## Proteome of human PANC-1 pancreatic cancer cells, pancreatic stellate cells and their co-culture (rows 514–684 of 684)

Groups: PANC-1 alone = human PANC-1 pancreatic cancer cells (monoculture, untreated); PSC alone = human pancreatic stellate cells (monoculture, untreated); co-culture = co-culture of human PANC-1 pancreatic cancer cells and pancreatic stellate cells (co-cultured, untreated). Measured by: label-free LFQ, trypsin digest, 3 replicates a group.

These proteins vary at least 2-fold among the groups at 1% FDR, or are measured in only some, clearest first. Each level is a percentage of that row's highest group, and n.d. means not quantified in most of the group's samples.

• H4C1 Histone H4 [P62805]  PANC-1 alone = 51, PSC alone = 100, co-culture = 43
• SNRPN/SNRPB Small nuclear ribonucleoprotein-associated protein N [P63162]  PANC-1 alone = 100, PSC alone = 46, co-culture = 87
• CCDC6 Coiled-coil domain-containing protein 6 [Q16204]  PANC-1 alone = 100, PSC alone = 45, co-culture = 82
• HADH Hydroxyacyl-coenzyme A dehydrogenase, mitochondrial [Q16836]  PANC-1 alone = 43, PSC alone = 100, co-culture = 45
• NAE1 NEDD8-activating enzyme E1 regulatory subunit [Q13564]  PANC-1 alone = 98, PSC alone = 41, co-culture = 100
• PPL Periplakin [O60437]  PANC-1 alone = 100, PSC alone = n.d., co-culture = 42
• QKI KH domain-containing RNA-binding protein QKI [Q96PU8]  PANC-1 alone = 100, PSC alone = 48, co-culture = 63
• FUBP1 Far upstream element-binding protein 1 [Q96AE4]  PANC-1 alone = 100, PSC alone = 48, co-culture = 88
• LRRFIP2 Leucine-rich repeat flightless-interacting protein 2 [Q9Y608]  PANC-1 alone = 49, PSC alone = 100, co-culture = 52
• PRCP Lysosomal Pro-X carboxypeptidase [P42785]  PANC-1 alone = n.d., PSC alone = 100, co-culture = 49
• SRP19 Signal recognition particle 19 kDa protein [P09132]  PANC-1 alone = 56, PSC alone = 100, co-culture = 47
• SHMT2 Serine hydroxymethyltransferase, mitochondrial [P34897]  PANC-1 alone = 100, PSC alone = 43, co-culture = 100
• COX17 Cytochrome c oxidase copper chaperone [Q14061]  PANC-1 alone = 100, PSC alone = 44, co-culture = 90
• CHMP1B Charged multivesicular body protein 1b [Q7LBR1]  PANC-1 alone = 44, PSC alone = 100, co-culture = 52
• EEF1B2 Elongation factor 1-beta [P24534]  PANC-1 alone = 52, PSC alone = 100, co-culture = 50
• RPS15 Small ribosomal subunit protein uS19 [P62841]  PANC-1 alone = 47, PSC alone = 100, co-culture = 52
• SH3GLB1 Endophilin-B1 [Q9Y371]  PANC-1 alone = 100, PSC alone = 43, co-culture = 72
• SPTAN1 Spectrin alpha chain, non-erythrocytic 1 [Q13813]  PANC-1 alone = 94, PSC alone = 43, co-culture = 100
• HNRNPH1 Heterogeneous nuclear ribonucleoprotein H [P31943]  PANC-1 alone = 97, PSC alone = 46, co-culture = 100
• HNRNPR Heterogeneous nuclear ribonucleoprotein R [O43390]  PANC-1 alone = 89, PSC alone = 40, co-culture = 100
• EIF2S2 Eukaryotic translation initiation factor 2 subunit 2 [P20042]  PANC-1 alone = 100, PSC alone = 50, co-culture = 85
• TUBA1C Tubulin alpha-1C chain [Q9BQE3]  PANC-1 alone = 100, PSC alone = 44, co-culture = 65
• HMGN4 High mobility group nucleosome-binding domain-containing protein 4 [O00479]  PANC-1 alone = 42, PSC alone = 100, co-culture = 76
• ADD1 Alpha-adducin [P35611]  PANC-1 alone = 44, PSC alone = 100, co-culture = 69
• PITRM1 Presequence protease, mitochondrial [Q5JRX3]  PANC-1 alone = 50, PSC alone = 100, co-culture = 49
• SUGT1 Protein SGT1 homolog [Q9Y2Z0]  PANC-1 alone = 91, PSC alone = 42, co-culture = 100
• CAMK2D Calcium/calmodulin-dependent protein kinase type II subunit delta [Q13557]  PANC-1 alone = 47, PSC alone = 100, co-culture = 74
• DCTD Deoxycytidylate deaminase [P32321]  PANC-1 alone = 46, PSC alone = 100, co-culture = 59
• GATD3 Glutamine amidotransferase-like class 1 domain-containing protein 3, mitochondrial [P0DPI2]  PANC-1 alone = 42, PSC alone = 100, co-culture = 44
• MPRIP Myosin phosphatase Rho-interacting protein [Q6WCQ1]  PANC-1 alone = n.d., PSC alone = 100, co-culture = 44
• NCAPG Condensin complex subunit 3 [Q9BPX3]  PANC-1 alone = 100, PSC alone = n.d., co-culture = 47
• BLMH Bleomycin hydrolase [Q13867]  PANC-1 alone = 91, PSC alone = 50, co-culture = 100
• CDC73 Parafibromin [Q6P1J9]  PANC-1 alone = 100, PSC alone = n.d., co-culture = 48
• ACTN1 Alpha-actinin-1 [P12814]  PANC-1 alone = 50, PSC alone = 100, co-culture = 80
• SSB Lupus La protein [P05455]  PANC-1 alone = 98, PSC alone = 48, co-culture = 100
• RANBP1 Ran-specific GTPase-activating protein [P43487]  PANC-1 alone = 100, PSC alone = 45, co-culture = 80
• ENO2 Gamma-enolase [P09104]  PANC-1 alone = 45, PSC alone = 100, co-culture = 52
• PTGES3 Prostaglandin E synthase 3 [Q15185]  PANC-1 alone = 100, PSC alone = 48, co-culture = 84
• EWSR1 RNA-binding protein EWS [Q01844]  PANC-1 alone = 100, PSC alone = 44, co-culture = 94
• CFL2 Cofilin-2 [Q9Y281]  PANC-1 alone = 48, PSC alone = 100, co-culture = 61
• IQGAP1 Ras GTPase-activating-like protein IQGAP1 [P46940]  PANC-1 alone = 97, PSC alone = 48, co-culture = 100
• PITPNA Phosphatidylinositol transfer protein alpha isoform [Q00169]  PANC-1 alone = 48, PSC alone = 100, co-culture = 52
• NUTF2 Nuclear transport factor 2 [P61970]  PANC-1 alone = 50, PSC alone = 100, co-culture = 62
• THY1 Thy-1 membrane glycoprotein [P04216]  PANC-1 alone = n.d., PSC alone = 100, co-culture = 53
• DIAPH1 Protein diaphanous homolog 1 [O60610]  PANC-1 alone = 100, PSC alone = n.d., co-culture = 61
• CDK1 Cyclin-dependent kinase 1 [P06493]  PANC-1 alone = 100, PSC alone = n.d., co-culture = 70
• HSP90AB2P Putative heat shock protein HSP 90-beta 2 [Q58FF8]  PANC-1 alone = 100, PSC alone = n.d., co-culture = 59
• HPRT1 Hypoxanthine-guanine phosphoribosyltransferase [P00492]  PANC-1 alone = 100, PSC alone = n.d., co-culture = 73
• EHD4 EH domain-containing protein 4 [Q9H223]  PANC-1 alone = 100, PSC alone = n.d., co-culture = 73
• EIF3K Eukaryotic translation initiation factor 3 subunit K [Q9UBQ5]  PANC-1 alone = 100, PSC alone = n.d., co-culture = 74
• PAK4 Serine/threonine-protein kinase PAK 4 [O96013]  PANC-1 alone = 100, PSC alone = n.d., co-culture = 68
• AGR2 Anterior gradient protein 2 homolog [O95994]  PANC-1 alone = 100, PSC alone = n.d., co-culture = 73
• RRM2 Ribonucleoside-diphosphate reductase subunit M2 [P31350]  PANC-1 alone = 100, PSC alone = n.d., co-culture = 74
• H2AZ2/H2AZ1 Histone H2A.V [Q71UI9]  PANC-1 alone = 100, PSC alone = n.d., co-culture = 74
• SQSTM1 Sequestosome-1 [Q13501]  PANC-1 alone = 100, PSC alone = n.d., co-culture = 71
• RHPN2 Rhophilin-2 [Q8IUC4]  PANC-1 alone = 100, PSC alone = n.d., co-culture = 75
• NUMA1 Nuclear mitotic apparatus protein 1 [Q14980]  PANC-1 alone = 100, PSC alone = n.d., co-culture = 70
• EIF4G2 Eukaryotic translation initiation factor 4 gamma 2 [P78344]  PANC-1 alone = 100, PSC alone = n.d., co-culture = 76
• SUPT4H1 Transcription elongation factor SPT4 [P63272]  PANC-1 alone = 100, PSC alone = n.d., co-culture = 68
• GCN1 Stalled ribosome sensor GCN1 [Q92616]  PANC-1 alone = 100, PSC alone = n.d., co-culture = 76
• BAIAP2 BAR/IMD domain-containing adapter protein 2 [Q9UQB8]  PANC-1 alone = 100, PSC alone = n.d., co-culture = 75
• TMPO Lamina-associated polypeptide 2, isoform alpha [P42166]  PANC-1 alone = 100, PSC alone = n.d., co-culture = 77
• CKS1B Cyclin-dependent kinases regulatory subunit 1 [P61024]  PANC-1 alone = 100, PSC alone = n.d., co-culture = 67
• MCM5 DNA replication licensing factor MCM5 [P33992]  PANC-1 alone = 100, PSC alone = n.d., co-culture = 78
• EIF3E Eukaryotic translation initiation factor 3 subunit E [P60228]  PANC-1 alone = 100, PSC alone = n.d., co-culture = 80
• MARCKSL1 MARCKS-related protein [P49006]  PANC-1 alone = 100, PSC alone = n.d., co-culture = 74
• TUBB8 Tubulin beta-8 chain [Q3ZCM7]  PANC-1 alone = 100, PSC alone = n.d., co-culture = 79
• MYL1/MYL3 Myosin light chain 1/3, skeletal muscle isoform [P05976]  PANC-1 alone = 100, PSC alone = n.d., co-culture = 68
• SNRPG/SNRPGP15 Small nuclear ribonucleoprotein G [P62308]  PANC-1 alone = 100, PSC alone = n.d., co-culture = 79
• KPNA2 Importin subunit alpha-1 [P52292]  PANC-1 alone = 100, PSC alone = n.d., co-culture = 78
• MCM3 DNA replication licensing factor MCM3 [P25205]  PANC-1 alone = 100, PSC alone = n.d., co-culture = 80
• LIG1 DNA ligase 1 [P18858]  PANC-1 alone = 100, PSC alone = n.d., co-culture = 78
• FEN1 Flap endonuclease 1 [P39748]  PANC-1 alone = 100, PSC alone = n.d., co-culture = 81
• AKT2 RAC-beta serine/threonine-protein kinase [P31751]  PANC-1 alone = 100, PSC alone = n.d., co-culture = 81
• PDCD10 Programmed cell death protein 10 [Q9BUL8]  PANC-1 alone = 100, PSC alone = n.d., co-culture = 78
• MED29 Mediator of RNA polymerase II transcription subunit 29 [Q9NX70]  PANC-1 alone = 100, PSC alone = n.d., co-culture = 80
• PDE5A cGMP-specific 3',5'-cyclic phosphodiesterase [O76074]  PANC-1 alone = 100, PSC alone = n.d., co-culture = 81
• POLR2E DNA-directed RNA polymerases I, II, and III subunit RPABC1 [P19388]  PANC-1 alone = 100, PSC alone = n.d., co-culture = 79
• SHTN1 Shootin-1 [A0MZ66]  PANC-1 alone = 100, PSC alone = n.d., co-culture = 83
• PNPT1 Polyribonucleotide nucleotidyltransferase 1, mitochondrial [Q8TCS8]  PANC-1 alone = 100, PSC alone = n.d., co-culture = 83
• COX6B1 Cytochrome c oxidase subunit 6B1 [P14854]  PANC-1 alone = 100, PSC alone = n.d., co-culture = 83
• BCCIP BRCA2 and CDKN1A-interacting protein [Q9P287]  PANC-1 alone = 100, PSC alone = n.d., co-culture = 80
• ANLN Anillin [Q9NQW6]  PANC-1 alone = 100, PSC alone = n.d., co-culture = 82
• SNRPF Small nuclear ribonucleoprotein F [P62306]  PANC-1 alone = 100, PSC alone = n.d., co-culture = 73
• ECI1 Enoyl-CoA delta isomerase 1, mitochondrial [P42126]  PANC-1 alone = 100, PSC alone = n.d., co-culture = 82
• POP1 Ribonucleases P/MRP protein subunit POP1 [Q99575]  PANC-1 alone = 81, PSC alone = n.d., co-culture = 100
• MCM6 DNA replication licensing factor MCM6 [Q14566]  PANC-1 alone = 100, PSC alone = n.d., co-culture = 84
• SLIRP SRA stem-loop-interacting RNA-binding protein, mitochondrial [Q9GZT3]  PANC-1 alone = 100, PSC alone = n.d., co-culture = 77
• DNPEP Aspartyl aminopeptidase [Q9ULA0]  PANC-1 alone = 100, PSC alone = n.d., co-culture = 76
• XPO1 Exportin-1 [O14980]  PANC-1 alone = 100, PSC alone = n.d., co-culture = 84
• UBQLN1 Ubiquilin-1 [Q9UMX0]  PANC-1 alone = 100, PSC alone = n.d., co-culture = 77
• TPD52 Tumor protein D52 [P55327]  PANC-1 alone = 100, PSC alone = n.d., co-culture = 84
• DDX6 Probable ATP-dependent RNA helicase DDX6 [P26196]  PANC-1 alone = 100, PSC alone = n.d., co-culture = 84
• PAFAH1B3 Platelet-activating factor acetylhydrolase IB subunit alpha1 [Q15102]  PANC-1 alone = 100, PSC alone = n.d., co-culture = 80
• ZC3HAV1 Zinc finger CCCH-type antiviral protein 1 [Q7Z2W4]  PANC-1 alone = 83, PSC alone = n.d., co-culture = 100
• PIN4 Peptidyl-prolyl cis-trans isomerase NIMA-interacting 4 [Q9Y237]  PANC-1 alone = 100, PSC alone = n.d., co-culture = 83
• PPME1 Protein phosphatase methylesterase 1 [Q9Y570]  PANC-1 alone = 100, PSC alone = n.d., co-culture = 86
• PTBP1 Polypyrimidine tract-binding protein 1 [P26599]  PANC-1 alone = 100, PSC alone = n.d., co-culture = 82
• UBE2N/UBE2NL Ubiquitin-conjugating enzyme E2 N [P61088]  PANC-1 alone = 100, PSC alone = n.d., co-culture = 81
• RPE Ribulose-phosphate 3-epimerase [Q96AT9]  PANC-1 alone = 100, PSC alone = n.d., co-culture = 86
• KIFC1 Kinesin-like protein KIFC1 [Q9BW19]  PANC-1 alone = 100, PSC alone = n.d., co-culture = 84
• MCM4 DNA replication licensing factor MCM4 [P33991]  PANC-1 alone = 100, PSC alone = n.d., co-culture = 87
• MAP2K1 Dual specificity mitogen-activated protein kinase kinase 1 [Q02750]  PANC-1 alone = 100, PSC alone = n.d., co-culture = 83
• PREP Prolyl endopeptidase [P48147]  PANC-1 alone = 81, PSC alone = n.d., co-culture = 100
• DUT Deoxyuridine 5'-triphosphate nucleotidohydrolase, mitochondrial [P33316]  PANC-1 alone = 100, PSC alone = n.d., co-culture = 87
• ANP32E Acidic leucine-rich nuclear phosphoprotein 32 family member E [Q9BTT0]  PANC-1 alone = 100, PSC alone = n.d., co-culture = 81
• SF3B2 Splicing factor 3B subunit 2 [Q13435]  PANC-1 alone = 100, PSC alone = n.d., co-culture = 84
• SRRT Serrate RNA effector molecule homolog [Q9BXP5]  PANC-1 alone = 100, PSC alone = n.d., co-culture = 86
• PCBD1 Pterin-4-alpha-carbinolamine dehydratase [P61457]  PANC-1 alone = 100, PSC alone = n.d., co-culture = 86
• DCTPP1 dCTP pyrophosphatase 1 [Q9H773]  PANC-1 alone = 100, PSC alone = n.d., co-culture = 86
• CAPNS1 Calpain small subunit 1 [P04632]  PANC-1 alone = 100, PSC alone = n.d., co-culture = 84
• SUMO1 Small ubiquitin-related modifier 1 [P63165]  PANC-1 alone = 100, PSC alone = n.d., co-culture = 85
• SMARCC2 SWI/SNF complex subunit SMARCC2 [Q8TAQ2]  PANC-1 alone = 100, PSC alone = n.d., co-culture = 89
• AP3B1 AP-3 complex subunit beta-1 [O00203]  PANC-1 alone = 100, PSC alone = n.d., co-culture = 89
• TSPYL1 Testis-specific Y-encoded-like protein 1 [Q9H0U9]  PANC-1 alone = 100, PSC alone = n.d., co-culture = 90
• HYPK Huntingtin-interacting protein K [Q9NX55]  PANC-1 alone = 85, PSC alone = n.d., co-culture = 100
• RNF17 RING finger protein 17 [Q9BXT8]  PANC-1 alone = 86, PSC alone = n.d., co-culture = 100
• CLINT1 Clathrin interactor 1 [Q14677]  PANC-1 alone = 100, PSC alone = n.d., co-culture = 90
• EIF3M Eukaryotic translation initiation factor 3 subunit M [Q7L2H7]  PANC-1 alone = 100, PSC alone = n.d., co-culture = 89
• SYNM Synemin [O15061]  PANC-1 alone = 100, PSC alone = n.d., co-culture = 86
• CRIP1 Cysteine-rich protein 1 [P50238]  PANC-1 alone = 100, PSC alone = n.d., co-culture = 91
• BZW1 eIF5-mimic protein 2 [Q7L1Q6]  PANC-1 alone = 90, PSC alone = n.d., co-culture = 100
• CES1 Liver carboxylesterase 1 [P23141]  PANC-1 alone = 100, PSC alone = n.d., co-culture = 90
• EIF4A3 Eukaryotic initiation factor 4A-III [P38919]  PANC-1 alone = 100, PSC alone = n.d., co-culture = 91
• TIMM13 Mitochondrial import inner membrane translocase subunit Tim13 [Q9Y5L4]  PANC-1 alone = 100, PSC alone = n.d., co-culture = 92
• CKS2 Cyclin-dependent kinases regulatory subunit 2 [P33552]  PANC-1 alone = 100, PSC alone = n.d., co-culture = 89
• ABHD14B Putative protein-lysine deacylase ABHD14B [Q96IU4]  PANC-1 alone = 90, PSC alone = n.d., co-culture = 100
• PRPF19 Pre-mRNA-processing factor 19 [Q9UMS4]  PANC-1 alone = 100, PSC alone = n.d., co-culture = 90
• EEF1A2 Elongation factor 1-alpha 2 [Q05639]  PANC-1 alone = 100, PSC alone = n.d., co-culture = 93
• NUDT21 Cleavage and polyadenylation specificity factor subunit 5 [O43809]  PANC-1 alone = 100, PSC alone = n.d., co-culture = 91
• CTDP1 RNA polymerase II subunit A C-terminal domain phosphatase [Q9Y5B0]  PANC-1 alone = 91, PSC alone = n.d., co-culture = 100
• IPO5 Importin-5 [O00410]  PANC-1 alone = 91, PSC alone = n.d., co-culture = 100
• CYRIB CYFIP-related Rac1 interactor B [Q9NUQ9]  PANC-1 alone = 100, PSC alone = n.d., co-culture = 92
• FBL rRNA 2'-O-methyltransferase fibrillarin [P22087]  PANC-1 alone = 100, PSC alone = n.d., co-culture = 91
• DDX21 Nucleolar RNA helicase 2 [Q9NR30]  PANC-1 alone = 100, PSC alone = n.d., co-culture = 93
• HEXA Beta-hexosaminidase subunit alpha [P06865]  PANC-1 alone = 93, PSC alone = n.d., co-culture = 100
• AFDN Afadin [P55196]  PANC-1 alone = 100, PSC alone = n.d., co-culture = 92
• DDT/DDTL D-dopachrome decarboxylase [P30046]  PANC-1 alone = 92, PSC alone = n.d., co-culture = 100
• ANP32B Acidic leucine-rich nuclear phosphoprotein 32 family member B [Q92688]  PANC-1 alone = 100, PSC alone = n.d., co-culture = 92
• IGF2BP3 Insulin-like growth factor 2 mRNA-binding protein 3 [O00425]  PANC-1 alone = 100, PSC alone = n.d., co-culture = 93
• CCNB1 G2/mitotic-specific cyclin-B1 [P14635]  PANC-1 alone = 100, PSC alone = n.d., co-culture = 93
• TRMT112 Multifunctional methyltransferase subunit TRM112-like protein [Q9UI30]  PANC-1 alone = 100, PSC alone = n.d., co-culture = 94
• NME1 Nucleoside diphosphate kinase A [P15531]  PANC-1 alone = 100, PSC alone = n.d., co-culture = 94
• ANXA7 Annexin A7 [P20073]  PANC-1 alone = 100, PSC alone = n.d., co-culture = 94
• IMUP Immortalization up-regulated protein [Q9GZP8]  PANC-1 alone = 100, PSC alone = n.d., co-culture = 95
• OTUB1 Ubiquitin thioesterase OTUB1 [Q96FW1]  PANC-1 alone = 100, PSC alone = n.d., co-culture = 96
• GRB2 Growth factor receptor-bound protein 2 [P62993]  PANC-1 alone = 100, PSC alone = n.d., co-culture = 95
• NSF Vesicle-fusing ATPase [P46459]  PANC-1 alone = 95, PSC alone = n.d., co-culture = 100
• TRNT1 CCA tRNA nucleotidyltransferase 1, mitochondrial [Q96Q11]  PANC-1 alone = 100, PSC alone = n.d., co-culture = 96
• RTRAF RNA transcription, translation and transport factor protein [Q9Y224]  PANC-1 alone = 100, PSC alone = n.d., co-culture = 96
• RBM8A RNA-binding protein 8A [Q9Y5S9]  PANC-1 alone = 100, PSC alone = n.d., co-culture = 96
• DBI Acyl-CoA-binding protein [P07108]  PANC-1 alone = 100, PSC alone = n.d., co-culture = 96
• BZW2 eIF5-mimic protein 1 [Q9Y6E2]  PANC-1 alone = 100, PSC alone = n.d., co-culture = 98
• EIF2S1 Eukaryotic translation initiation factor 2 subunit 1 [P05198]  PANC-1 alone = 100, PSC alone = n.d., co-culture = 98
• ACTA2/ACTG2 Actin, aortic smooth muscle [P62736]  PANC-1 alone = n.d., PSC alone = 100, co-culture = 99
• ETF1 Eukaryotic peptide chain release factor subunit 1 [P62495]  PANC-1 alone = 100, PSC alone = n.d., co-culture = 100
• SART1 U4/U6.U5 tri-snRNP-associated protein 1 [O43290]  PANC-1 alone = 100, PSC alone = n.d., co-culture = 100
• TTC9C Tetratricopeptide repeat protein 9C [Q8N5M4]  PANC-1 alone = 100, PSC alone = n.d., co-culture = 100
• COPG1 Coatomer subunit gamma-1 [Q9Y678]  PANC-1 alone = 100, PSC alone = n.d., co-culture = 100
• QARS1 Glutamine--tRNA ligase [P47897]  PANC-1 alone = 100, PSC alone = n.d., co-culture = 100
• SNRPD1 Small nuclear ribonucleoprotein Sm D1 [P62314]  PANC-1 alone = 100, PSC alone = n.d., co-culture = 100
• KIF20B Kinesin-like protein KIF20B [Q96Q89]  PANC-1 alone = n.d., PSC alone = 100, co-culture = n.d.
• RPS27L Ribosomal protein eS27-like [Q71UM5]  PANC-1 alone = n.d., PSC alone = 100, co-culture = n.d.
• GBP1 Guanylate-binding protein 1 [P32455]  PANC-1 alone = n.d., PSC alone = 100, co-culture = n.d.
• PDLIM3 PDZ and LIM domain protein 3 [Q53GG5]  PANC-1 alone = n.d., PSC alone = 100, co-culture = n.d.
• FAM98A Protein FAM98A [Q8NCA5]  PANC-1 alone = n.d., PSC alone = 100, co-culture = n.d.
• COL3A1 Collagen alpha-1(III) chain [P02461]  PANC-1 alone = n.d., PSC alone = 100, co-culture = n.d.
• FBN1 Fibrillin-1 [P35555]  PANC-1 alone = n.d., PSC alone = 100, co-culture = n.d.
• COL5A1 Collagen alpha-1(V) chain [P20908]  PANC-1 alone = n.d., PSC alone = 100, co-culture = n.d.
• GLUL Glutamine synthetase [P15104]  PANC-1 alone = n.d., PSC alone = 100, co-culture = n.d.
• BDH2 Dehydrogenase/reductase SDR family member 6 [Q9BUT1]  PANC-1 alone = n.d., PSC alone = 100, co-culture = n.d.